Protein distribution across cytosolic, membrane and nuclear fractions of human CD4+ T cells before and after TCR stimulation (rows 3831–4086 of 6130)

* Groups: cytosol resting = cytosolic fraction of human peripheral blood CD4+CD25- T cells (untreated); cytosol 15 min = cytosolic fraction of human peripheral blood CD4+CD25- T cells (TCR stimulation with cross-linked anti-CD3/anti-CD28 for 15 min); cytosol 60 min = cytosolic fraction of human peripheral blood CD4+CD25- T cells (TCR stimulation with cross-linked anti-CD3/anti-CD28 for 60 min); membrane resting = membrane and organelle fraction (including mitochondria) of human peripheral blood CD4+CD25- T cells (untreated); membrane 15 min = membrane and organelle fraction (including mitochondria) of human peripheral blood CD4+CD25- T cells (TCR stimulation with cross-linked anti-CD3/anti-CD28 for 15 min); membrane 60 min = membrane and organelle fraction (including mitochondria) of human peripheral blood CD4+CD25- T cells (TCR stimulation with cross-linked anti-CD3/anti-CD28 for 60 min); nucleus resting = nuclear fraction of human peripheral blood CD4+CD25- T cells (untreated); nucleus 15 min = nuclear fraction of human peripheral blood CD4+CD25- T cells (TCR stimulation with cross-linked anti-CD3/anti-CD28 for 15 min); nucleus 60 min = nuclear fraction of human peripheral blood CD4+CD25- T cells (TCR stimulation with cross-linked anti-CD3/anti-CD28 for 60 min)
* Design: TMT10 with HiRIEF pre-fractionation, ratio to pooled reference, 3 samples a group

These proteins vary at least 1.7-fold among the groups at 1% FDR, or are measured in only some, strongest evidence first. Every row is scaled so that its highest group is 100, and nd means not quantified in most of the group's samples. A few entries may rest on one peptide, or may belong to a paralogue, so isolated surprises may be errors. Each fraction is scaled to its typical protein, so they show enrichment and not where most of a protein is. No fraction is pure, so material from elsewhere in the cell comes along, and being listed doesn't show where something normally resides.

gene_name	name	cytosol resting	cytosol 15 min	cytosol 60 min	membrane resting	membrane 15 min	membrane 60 min	nucleus resting	nucleus 15 min	nucleus 60 min
GPRASP1	G-protein coupled receptor-associated sorting protein 1	93	100	94	34	32	30	34	31	28
ABI2	abl interactor 2	79	100	71	30	34	33	22	25	34
DNAJC30	DnaJ homolog subfamily C member 30, mitochondrial	17	11	13	99	100	71	52	50	77
TCERG1	Transcription elongation regulator 1	33	32	33	48	48	51	92	98	100
RAB14	Ras-related protein Rab-14	36	37	38	94	91	100	52	51	51
ITGB7	Integrin beta-7	33	31	31	88	84	100	48	52	42
TRAPPC4	Trafficking protein particle complex subunit 4	92	86	100	38	37	34	54	37	70
NPM1	nucleophosmin (nucleolar phosphoprotein B23, numatrin)	20	21	22	65	59	60	100	88	84
RHOH	Rho-related GTP-binding protein RhoH	37	30	25	82	91	97	62	73	100
PDCD5	Programmed cell death protein 5	97	100	97	34	38	29	31	26	45
MX2	Interferon-induced GTP-binding protein Mx2	32	32	34	44	43	45	89	77	100
SDF2L1	Stromal cell-derived factor 2-like protein 1	31	32	32	96	88	100	36	41	25
OSBPL2	Oxysterol-binding protein-related protein 2	78	85	100	60	60	59	36	36	27
CCDC6	Coiled-coil domain-containing protein 6	99	96	100	47	45	39	36	36	42
MAP3K7	Mitogen-activated protein kinase kinase kinase 7	97	100	100	38	37	33	24	27	24
ANGEL2	Protein angel homolog 2	32	30	32	59	65	57	80	69	100
CCDC12	Coiled-coil domain-containing protein 12	33	34	32	49	46	47	100	84	88
MPP7	MAGUK p55 subfamily member 7	34	33	32	94	94	100	85	82	82
SLC7A6OS	Probable RNA polymerase II nuclear localization protein SLC7A6OS	85	100	92	28	29	26	34	33	32
MRPL38	Large ribosomal subunit protein mL38	31	34	32	97	86	100	58	55	56
CYTH4	Cytohesin-4	98	99	100	39	37	37	31	33	37
SCAF8	SR-related and CTD-associated factor 8	35	31	37	93	93	100	74	85	78
TRAF3IP3	TRAF3-interacting JNK-activating modulator	35	35	35	100	95	99	92	87	100
UBE2V2	Ubiquitin-conjugating enzyme E2 variant 2	98	100	95	36	36	36	38	34	39
MARK3	MAP/microtubule affinity-regulating kinase 3	94	96	100	45	38	36	67	66	86
PHKB	Phosphorylase b kinase regulatory subunit beta	93	96	100	30	29	23	38	37	51
GLA	Alpha-galactosidase A	97	100	94	70	73	69	25	34	29
WDR44	WD repeat-containing protein 44	72	79	78	100	90	91	39	43	33
ARL8B	ADP-ribosylation factor-like protein 8B	27	33	25	100	96	93	38	43	28
COMMD7	COMM domain-containing protein 7	98	100	98	37	35	32	32	31	28
REXO1	RNA exonuclease 1 homolog	25	28	22	37	38	39	84	61	100
POC1B-GALNT4	POC1B-GALNT4 readthrough	23	19	22	90	97	100	74	58	80
ATP2C1	Calcium-transporting ATPase type 2C member 1	31	29	38	89	100	100	57	54	59
QDPR	Dihydropteridine reductase	93	100	87	45	44	41	35	34	36
COMMD1	COMM domain-containing protein 1	100	95	97	46	39	37	20	23	24
CCDC186	Coiled-coil domain-containing protein 186	100	100	98	54	55	55	37	39	52
RPS6KB1	Ribosomal protein S6 kinase beta-1	100	97	96	37	36	33	44	38	50
EXOC4	Exocyst complex component 4	98	95	100	51	50	51	39	37	42
STMN2	stathmin 2	100	98	98	22	19	16	16	16	24
SPOCK2	Testican-2	38	39	37	100	89	89	45	44	37
MAT2A	S-adenosylmethionine synthase isoform type-2	99	100	98	52	51	49	39	37	47
ZZZ3	ZZ-type zinc finger-containing protein 3	34	41	37	22	21	21	80	85	100
TRIM4	E3 ubiquitin-protein ligase TRIM4	31	33	33	91	94	100	43	51	38
ENSP00000450281.1		31	33	23	87	98	100	33	34	24
PSMB8	Proteasome subunit beta type-8	89	92	100	51	48	40	35	36	42
CC2D1B	Coiled-coil and C2 domain-containing protein 1B	96	100	96	60	58	56	39	41	45
VKORC1	Vitamin K epoxide reductase complex subunit 1	18	19	18	84	75	100	37	41	38
GAPDH	Glyceraldehyde-3-phosphate dehydrogenase	100	98	97	32	31	29	31	25	37
UBA3	NEDD8-activating enzyme E1 catalytic subunit	100	99	98	42	43	43	35	38	39
MRPS14	Small ribosomal subunit protein uS14m	35	33	32	89	77	100	45	48	38
DDX41	DEAD-box helicase 41	28	29	28	43	45	48	98	87	100
PSMC2	26S proteasome regulatory subunit 7	94	100	95	50	50	48	37	36	39
APOOL	MICOS complex subunit MIC27	39	35	33	90	93	100	48	46	51
GLB1	Beta-galactosidase	97	98	100	87	92	91	40	41	36
GPS2	G protein pathway suppressor 2	30	27	27	47	46	53	83	96	100
NCOA7	Nuclear receptor coactivator 7	98	100	100	70	68	64	37	38	39
RICTOR	Rapamycin-insensitive companion of mTOR	90	95	100	52	48	47	43	40	47
TMEM205	transmembrane protein 205	30	29	26	99	98	100	47	49	39
LIPA	lipase A, lysosomal acid type	76	74	69	90	84	100	37	34	36
LXN	Latexin	98	96	100	29	28	22	30	32	34
ASAH1	N-acylsphingosine amidohydrolase (acid ceramidase) 1	65	66	65	100	81	97	37	37	29
RSBN1	round spermatid basic protein 1	38	36	45	92	90	100	91	95	98
ARHGAP5	Rho GTPase-activating protein 5	96	97	100	45	40	42	37	31	43
RFX7	regulatory factor X7	27	26	30	49	42	52	96	96	100
NUP50	Nuclear pore complex protein Nup50	32	32	33	45	46	48	100	86	100
ARHGEF1	Rho guanine nucleotide exchange factor 1	100	86	97	27	27	23	43	36	42
VPS11	VPS11, CORVET/HOPS core subunit	95	100	99	50	48	47	40	38	42
PIP5K1A	Phosphatidylinositol 4-phosphate 5-kinase type-1 alpha	33	33	31	87	75	100	82	77	86
NCOR1	Nuclear receptor corepressor 1	32	31	30	53	53	56	94	98	100
IL4I1	L-amino-acid oxidase	32	33	33	92	88	100	72	75	88
ICAM3	Intercellular adhesion molecule 3	35	35	37	95	90	100	62	58	60
ALOX5	Polyunsaturated fatty acid 5-lipoxygenase	99	100	97	41	42	41	26	25	23
IL7R	Interleukin-7 receptor subunit alpha	35	38	38	93	89	100	60	56	55
FDX2	Ferredoxin-2, mitochondrial	37	39	43	96	79	100	45	38	28
MCTS1	Malignant T-cell-amplified sequence 1	100	99	99	40	41	34	31	32	38
NUDT1	Oxidized purine nucleoside triphosphate hydrolase	96	100	93	34	32	31	27	27	28
GUSB	Beta-glucuronidase	96	100	92	71	70	73	37	36	42
UBE2E3	ubiquitin conjugating enzyme E2 E3	97	97	100	26	22	21	24	25	31
RINL	Ras and Rab interactor-like protein	96	100	89	33	38	35	25	30	30
AP1B1	adaptor related protein complex 1 beta 1 subunit	92	87	100	51	49	46	35	34	42
CCNK	Cyclin-K	35	34	33	78	77	87	97	86	100
TANGO2	Transport and Golgi organization protein 2 homolog	95	100	98	29	31	25	22	19	29
LUC7L3	Luc7-like protein 3	35	36	38	70	71	77	97	91	100
NRDE2	Nuclear exosome regulator NRDE2	35	32	32	71	76	82	100	83	99
DHRS3	Short-chain dehydrogenase/reductase 3	36	38	31	89	94	100	56	52	53
PNPO	Pyridoxine-5'-phosphate oxidase	87	90	100	43	47	38	29	28	29
YME1L1	YME1 like 1 ATPase	26	31	32	88	83	100	76	77	82
OSBP	Oxysterol-binding protein 1	78	84	88	100	89	90	44	40	37
NELFCD	negative elongation factor complex member C/D	36	35	40	60	61	64	88	79	100
DARS1	Aspartate--tRNA ligase, cytoplasmic	97	100	100	41	42	37	35	33	37
TBC1D22A	TBC1 domain family member 22A	98	90	100	29	30	25	27	28	28
STX4	Syntaxin-4	34	35	35	92	88	100	49	52	48
OSBPL3	Oxysterol-binding protein-related protein 3	99	100	88	45	51	64	41	41	37
RAP2C	Ras-related protein Rap-2c	31	32	32	91	85	100	40	42	27
COPS6	COP9 signalosome subunit 6	98	94	100	53	53	50	39	43	40
PIGT	GPI-anchor transamidase component PIGT	33	27	24	90	89	100	56	56	54
CACTIN	Splicing factor Cactin	29	30	29	47	50	50	97	75	100
CHMP6	Charged multivesicular body protein 6	37	39	39	93	88	100	39	40	18
RAB21	Ras-related protein Rab-21	37	39	37	87	86	100	33	39	27
TBCE	tubulin folding cofactor E	89	100	86	28	28	23	29	24	33
TXLNA	Alpha-taxilin	99	100	96	47	46	42	33	34	46
GM2A	Ganglioside GM2 activator	98	100	95	58	57	62	28	30	28
BZW2	basic leucine zipper and W2 domains 2	98	100	100	38	37	35	33	25	33
BLTP2	Bridge-like lipid transfer protein family member 2	30	30	33	93	90	100	56	49	57
DPH2	2-(3-amino-3-carboxypropyl)histidine synthase subunit 2	100	99	99	27	30	24	18	21	45
ZFAND6	AN1-type zinc finger protein 6	98	99	100	41	41	37	28	33	40
NUP43	Nucleoporin Nup43	34	31	31	22	22	23	94	71	100
TRAV8-2	T cell receptor alpha variable 8-2	34	33	47	100	70	86	54	55	66
TBC1D5	TBC1 domain family member 5	96	96	100	62	58	54	40	39	42
MFSD10	Major facilitator superfamily domain-containing protein 10	27	25	23	76	75	100	34	39	40
RPRD1A	Regulation of nuclear pre-mRNA domain-containing protein 1A	31	29	29	38	39	39	86	71	100
WDR11	WD repeat-containing protein 11	95	100	97	65	64	63	39	40	42
SWAP70	Switch-associated protein 70	100	95	94	36	36	31	30	34	41
ZNF668	Zinc finger protein 668	32	33	35	56	58	57	93	87	100
FKBP15	FK506-binding protein 15	100	99	93	75	75	83	40	41	40
KLKB1	Plasma kallikrein	34	41	40	32	28	25	75	58	100
FLCN	Folliculin	95	100	88	52	48	52	37	38	35
IPO7	Importin-7	97	97	100	39	36	32	34	33	44
UQCRQ	Cytochrome b-c1 complex subunit 8	32	32	35	90	89	100	43	46	39
CASP3	Caspase-3	90	100	95	45	46	43	30	28	27
EMC3	ER membrane protein complex subunit 3	26	24	21	93	95	100	46	48	37
UNC13D	Protein unc-13 homolog D	92	94	100	45	44	41	37	34	42
RHOG	Rho-related GTP-binding protein RhoG	76	75	75	99	93	100	45	49	39
PPP2CB	Serine/threonine-protein phosphatase 2A catalytic subunit beta isoform	49	48	59	28	30	26	73	58	100
LMBRD1	Lysosomal cobalamin transport escort protein LMBD1	17	17	15	77	87	100	30	31	13
YIPF3	Yip1 domain family member 3	34	30	43	84	100	92	47	43	45
FAM210A	family with sequence similarity 210 member A	17	23	22	100	98	99	37	57	35
SEC61B	Sec61 translocon beta subunit	30	32	26	88	96	100	41	42	37
CDAN1	Codanin-1	96	89	100	45	40	40	38	30	39
S1PR4	Sphingosine 1-phosphate receptor 4	30	33	28	100	84	88	51	64	49
VPS52	Vacuolar protein sorting-associated protein 52 homolog	95	100	97	41	39	37	38	37	42
C3	Complement C3	31	35	20	48	33	38	70	36	100
WAS	Actin nucleation-promoting factor WAS	97	100	98	37	37	32	32	32	43
VPS36	Vacuolar protein-sorting-associated protein 36	92	96	100	42	39	36	31	30	32
RCN1	Reticulocalbin-1	29	29	27	84	79	100	37	35	30
UBL3	Ubiquitin-like protein 3	23	24	23	87	83	100	36	35	37
GGT7	Glutathione hydrolase 7	23	27	25	82	100	100	45	59	43
GFM2	Ribosome-releasing factor 2, mitochondrial	31	32	30	100	94	99	49	49	47
GOLGA4	Golgin subfamily A member 4	36	39	44	97	96	100	45	46	39
OSBPL9	Oxysterol-binding protein-related protein 9	97	96	100	73	71	71	37	42	36
MFSD1	major facilitator superfamily domain containing 1	27	27	25	93	98	100	40	44	33
WDR47	WD repeat-containing protein 47	97	97	100	38	38	34	36	35	48
MAP2K3	Dual specificity mitogen-activated protein kinase kinase 3	100	92	99	33	33	28	31	29	40
ANKRD13D	Ankyrin repeat domain-containing protein 13D	97	92	100	38	39	35	37	40	46
KLC2	Kinesin light chain 2	97	100	95	35	41	35	34	33	53
TCIRG1	V-type proton ATPase 116 kDa subunit a 3	28	27	30	100	82	94	58	62	59
PDXP	Chronophin	96	94	100	33	34	27	31	27	36
ENSP00000485442.1		91	100	95	38	40	37	26	26	31
RAB1B	Ras-related protein Rab-1B	39	38	38	88	86	100	39	42	35
TCF12	transcription factor 12	17	20	27	34	35	35	79	75	100
DIS3L	DIS3-like exonuclease 1	100	96	99	55	58	56	40	40	44
ATXN1L	Ataxin-1-like	21	26	36	32	39	49	89	91	100
LYN	Tyrosine-protein kinase Lyn	32	34	28	87	92	100	61	55	57
PPP2R1A	Serine/threonine-protein phosphatase 2A 65 kDa regulatory subunit A alpha isoform	100	99	99	40	40	37	58	53	68
SLC25A10	Mitochondrial dicarboxylate carrier	15	15	12	44	47	58	80	36	100
SYNJ1	synaptojanin 1	94	100	95	47	45	40	40	36	42
OSGEP	tRNA N6-adenosine threonylcarbamoyltransferase	97	100	94	41	41	41	38	32	42
SLC27A3	solute carrier family 27 member 3	18	18	20	87	81	100	38	40	32
JUP	Junction plakoglobin	20	18	18	16	14	14	33	36	100
COQ8B	Atypical kinase COQ8B, mitochondrial	26	27	25	94	90	100	50	61	44
SYNRG	Synergin gamma	79	100	99	43	41	38	15	22	33
GCA	grancalcin	100	98	85	34	32	29	23	17	22
DOLPP1	Dolichyldiphosphatase 1	15	19	13	78	40	100	58	80	54
TUBE1	Tubulin epsilon chain	100	94	99	26	26	21	32	25	42
CD84	SLAM family member 5	26	27	39	92	100	99	48	47	40
ATP11A	ATPase phospholipid transporting 11A	31	30	30	93	88	100	52	51	49
RIOX1	Ribosomal oxygenase 1	24	29	22	57	57	58	91	82	100
ARSA	Arylsulfatase A	92	95	100	55	52	58	24	29	38
DNAJC11	DnaJ homolog subfamily C member 11	25	28	26	93	100	98	56	59	45
DUSP12	Dual specificity protein phosphatase 12	99	100	99	29	29	23	26	29	38
JMJD7	Bifunctional peptidase and (3S)-lysyl hydroxylase JMJD7	75	85	100	30	28	23	20	23	20
CHD8	Chromodomain-helicase-DNA-binding protein 8	36	36	37	77	79	85	98	82	100
SORD	Sorbitol dehydrogenase	93	100	99	33	31	28	34	37	46
PDF	Peptide deformylase, mitochondrial	21	22	27	51	46	54	66	100	100
COA5	cytochrome c oxidase assembly factor 5	19	20	18	58	63	76	100	69	96
PTRHD1	Putative peptidyl-tRNA hydrolase PTRHD1	100	99	99	54	49	48	32	33	34
LARP1	La-related protein 1	93	100	95	40	37	40	41	31	37
NAPG	Gamma-soluble NSF attachment protein	55	56	53	94	90	100	43	46	42
S100A9	Protein S100-A9	12	11	14	11	10	12	27	24	100
LYSMD3	LysM and putative peptidoglycan-binding domain-containing protein 3	25	25	26	100	88	100	55	43	46
ZFYVE28	Lateral signaling target protein 2 homolog	78	78	100	41	37	35	30	33	33
HSD17B12	Very-long-chain 3-oxoacyl-CoA reductase	31	34	31	91	95	100	42	45	32
LIMD1	LIM domain-containing protein 1	89	100	92	49	55	54	36	35	43
HSD17B7	3-keto-steroid reductase/17-beta-hydroxysteroid dehydrogenase 7	22	22	26	91	91	100	36	44	33
LSG1	Large subunit GTPase 1 homolog	34	31	32	86	92	100	68	65	64
ZDHHC20	zinc finger DHHC-type containing 20	19	21	22	93	94	100	44	49	51
CAT	Catalase	100	100	97	78	78	71	42	40	42
LIG3	DNA ligase 3	30	29	29	55	56	63	91	99	100
PSMB2	Proteasome subunit beta type-2	97	94	100	52	51	43	33	34	38
NFS1	Cysteine desulfurase	29	29	32	97	93	100	42	49	41
ATPAF1	ATP synthase mitochondrial F1 complex assembly factor 1	28	33	31	88	84	100	38	45	40
PRKAR1A	cAMP-dependent protein kinase type I-alpha regulatory subunit	98	99	100	56	54	52	39	39	42
DERL2	Derlin-2	15	18	18	86	86	100	38	46	22
CLTC	Clathrin heavy chain 1	100	98	100	63	63	65	41	41	43
SNRNP48	U11/U12 small nuclear ribonucleoprotein 48 kDa protein	20	22	22	37	38	34	85	74	100
PGAM5	Serine/threonine-protein phosphatase PGAM5, mitochondrial	34	36	36	100	92	96	78	75	84
CCDC25	Coiled-coil domain-containing protein 25	100	99	95	37	38	35	29	28	34
WBP2	WW domain binding protein 2	82	89	100	29	28	25	22	25	32
RSAD1	Radical S-adenosyl methionine domain-containing protein 1, mitochondrial	36	36	27	95	97	100	78	55	73
SCRN2	Secernin-2	93	100	93	37	36	33	36	32	40
MAN2B1	Lysosomal alpha-mannosidase	100	97	97	69	73	73	39	41	39
VPS29	Vacuolar protein sorting-associated protein 29	99	100	99	47	45	39	32	38	45
NR2C1	nuclear receptor subfamily 2 group C member 1	21	20	22	27	28	31	67	79	100
CMC2	COX assembly mitochondrial protein 2 homolog	25	25	29	100	83	92	41	37	30
ARL2	ADP-ribosylation factor-like protein 2	88	85	89	100	88	93	39	44	29
UBR3	E3 ubiquitin-protein ligase UBR3	100	98	92	53	50	52	37	42	49
HECTD4	HECT domain E3 ubiquitin protein ligase 4	58	63	57	31	34	32	71	54	100
STARD10	StAR related lipid transfer domain containing 10	100	98	93	32	31	30	18	24	29
SYAP1	Synapse-associated protein 1	98	99	100	96	87	100	35	42	37
DNAJB1	DnaJ homolog subfamily B member 1	97	98	100	55	56	54	40	41	42
CCS	copper chaperone for superoxide dismutase	100	96	93	38	36	33	35	36	42
NOP53	Ribosome biogenesis protein NOP53	27	25	32	27	27	26	63	59	100
PCF11	Pre-mRNA cleavage complex 2 protein Pcf11	26	26	26	36	36	42	67	79	100
UPF1	Regulator of nonsense transcripts 1	100	99	96	48	48	52	38	38	42
AIRIM	AFG2-interacting ribosome maturation factor	96	96	100	34	34	33	27	29	26
MSRA	Mitochondrial peptide methionine sulfoxide reductase	92	95	97	100	94	95	40	42	38
AHCYL1	S-adenosylhomocysteine hydrolase-like protein 1	88	95	100	52	52	46	31	36	36
MADD	MAP kinase-activating death domain protein	90	100	97	51	48	45	28	28	32
COPE	Coatomer subunit epsilon	94	94	100	58	57	56	36	35	35
GMIP	GEM-interacting protein	99	98	100	55	53	47	40	35	36
GORASP2	Golgi reassembly-stacking protein 2	100	100	92	56	52	58	33	35	41
ATAD1	Outer mitochondrial transmembrane helix translocase	29	29	30	93	87	100	47	47	50
BAG3	BAG family molecular chaperone regulator 3	91	91	100	40	37	33	26	29	33
C5orf22	UPF0489 protein C5orf22	92	92	100	37	35	37	28	31	31
CGAS	Cyclic GMP-AMP synthase	46	42	46	33	33	33	93	79	100
LSP1	Lymphocyte-specific protein 1	26	25	23	35	34	31	72	90	100
ALOX5AP	Arachidonate 5-lipoxygenase-activating protein	33	33	29	95	90	100	44	49	45
C7orf50	chromosome 7 open reading frame 50	34	30	33	42	42	47	85	74	100
SLC27A1	Long-chain fatty acid transport protein 1	18	19	19	80	97	100	47	46	45
PPA2	pyrophosphatase (inorganic) 2	26	27	28	93	100	87	56	49	62
TREX1	Three-prime repair exonuclease 1	22	21	21	47	41	47	76	67	100
IL17RA	Interleukin-17 receptor A	38	35	36	98	90	100	50	55	49
MRPS18A	mitochondrial ribosomal protein S18A	39	41	28	94	91	100	59	53	53
PRPS2	Ribose-phosphate pyrophosphokinase 2	98	97	100	37	35	33	41	41	67
ZFTRAF1	Zinc finger TRAF-type-containing protein 1	95	100	92	75	77	84	39	43	41
ZC3H12A	Endoribonuclease ZC3H12A	92	95	100	53	51	47	33	35	29
SLC2A1	Solute carrier family 2, facilitated glucose transporter member 1	39	39	40	96	95	100	42	46	32
FGD3	FYVE, RhoGEF and PH domain-containing protein 3	99	100	99	43	41	38	35	35	42
SELL	L-selectin	41	39	39	96	97	100	46	49	34
UNG	Uracil-DNA glycosylase	27	28	24	100	95	97	52	49	51
MSH3	DNA mismatch repair protein Msh3	30	30	33	45	46	50	84	87	100
NAA35	N-alpha-acetyltransferase 35, NatC auxiliary subunit	95	100	97	36	39	32	40	38	49
SFXN5	sideroflexin 5	29	19	26	82	70	100	28	34	49
SEC62	Translocation protein SEC62	27	25	26	89	91	100	48	48	44
D2HGDH	D-2-hydroxyglutarate dehydrogenase, mitochondrial	24	23	26	90	88	100	42	43	37
CCDC97	Coiled-coil domain-containing protein 97	100	100	97	71	69	69	44	45	42
MTMR3	Phosphatidylinositol-3,5-bisphosphate 3-phosphatase MTMR3	86	90	100	38	36	35	34	33	35
OCC1	Overexpressed in colon carcinoma 1 protein	30	29	26	92	81	100	50	46	32
TMEM123	transmembrane protein 123	33	31	27	91	97	100	63	51	57
LARS2	leucyl-tRNA synthetase 2, mitochondrial	30	32	35	96	97	100	49	52	41
ZNF430	Zinc finger protein 430	35	37	37	46	42	42	86	72	100
SLC35A3	UDP-N-acetylglucosamine transporter	19	20	21	82	89	100	35	34	21
SLC16A7	Monocarboxylate transporter 2	33	38	39	91	93	100	54	52	53
BIRC3	Baculoviral IAP repeat-containing protein 3	100	99	96	36	40	37	37	30	47
CLASRP	CLK4-associating serine/arginine rich protein	28	29	29	74	68	78	94	84	100
MYO6	myosin VI	100	100	94	30	35	30	41	42	64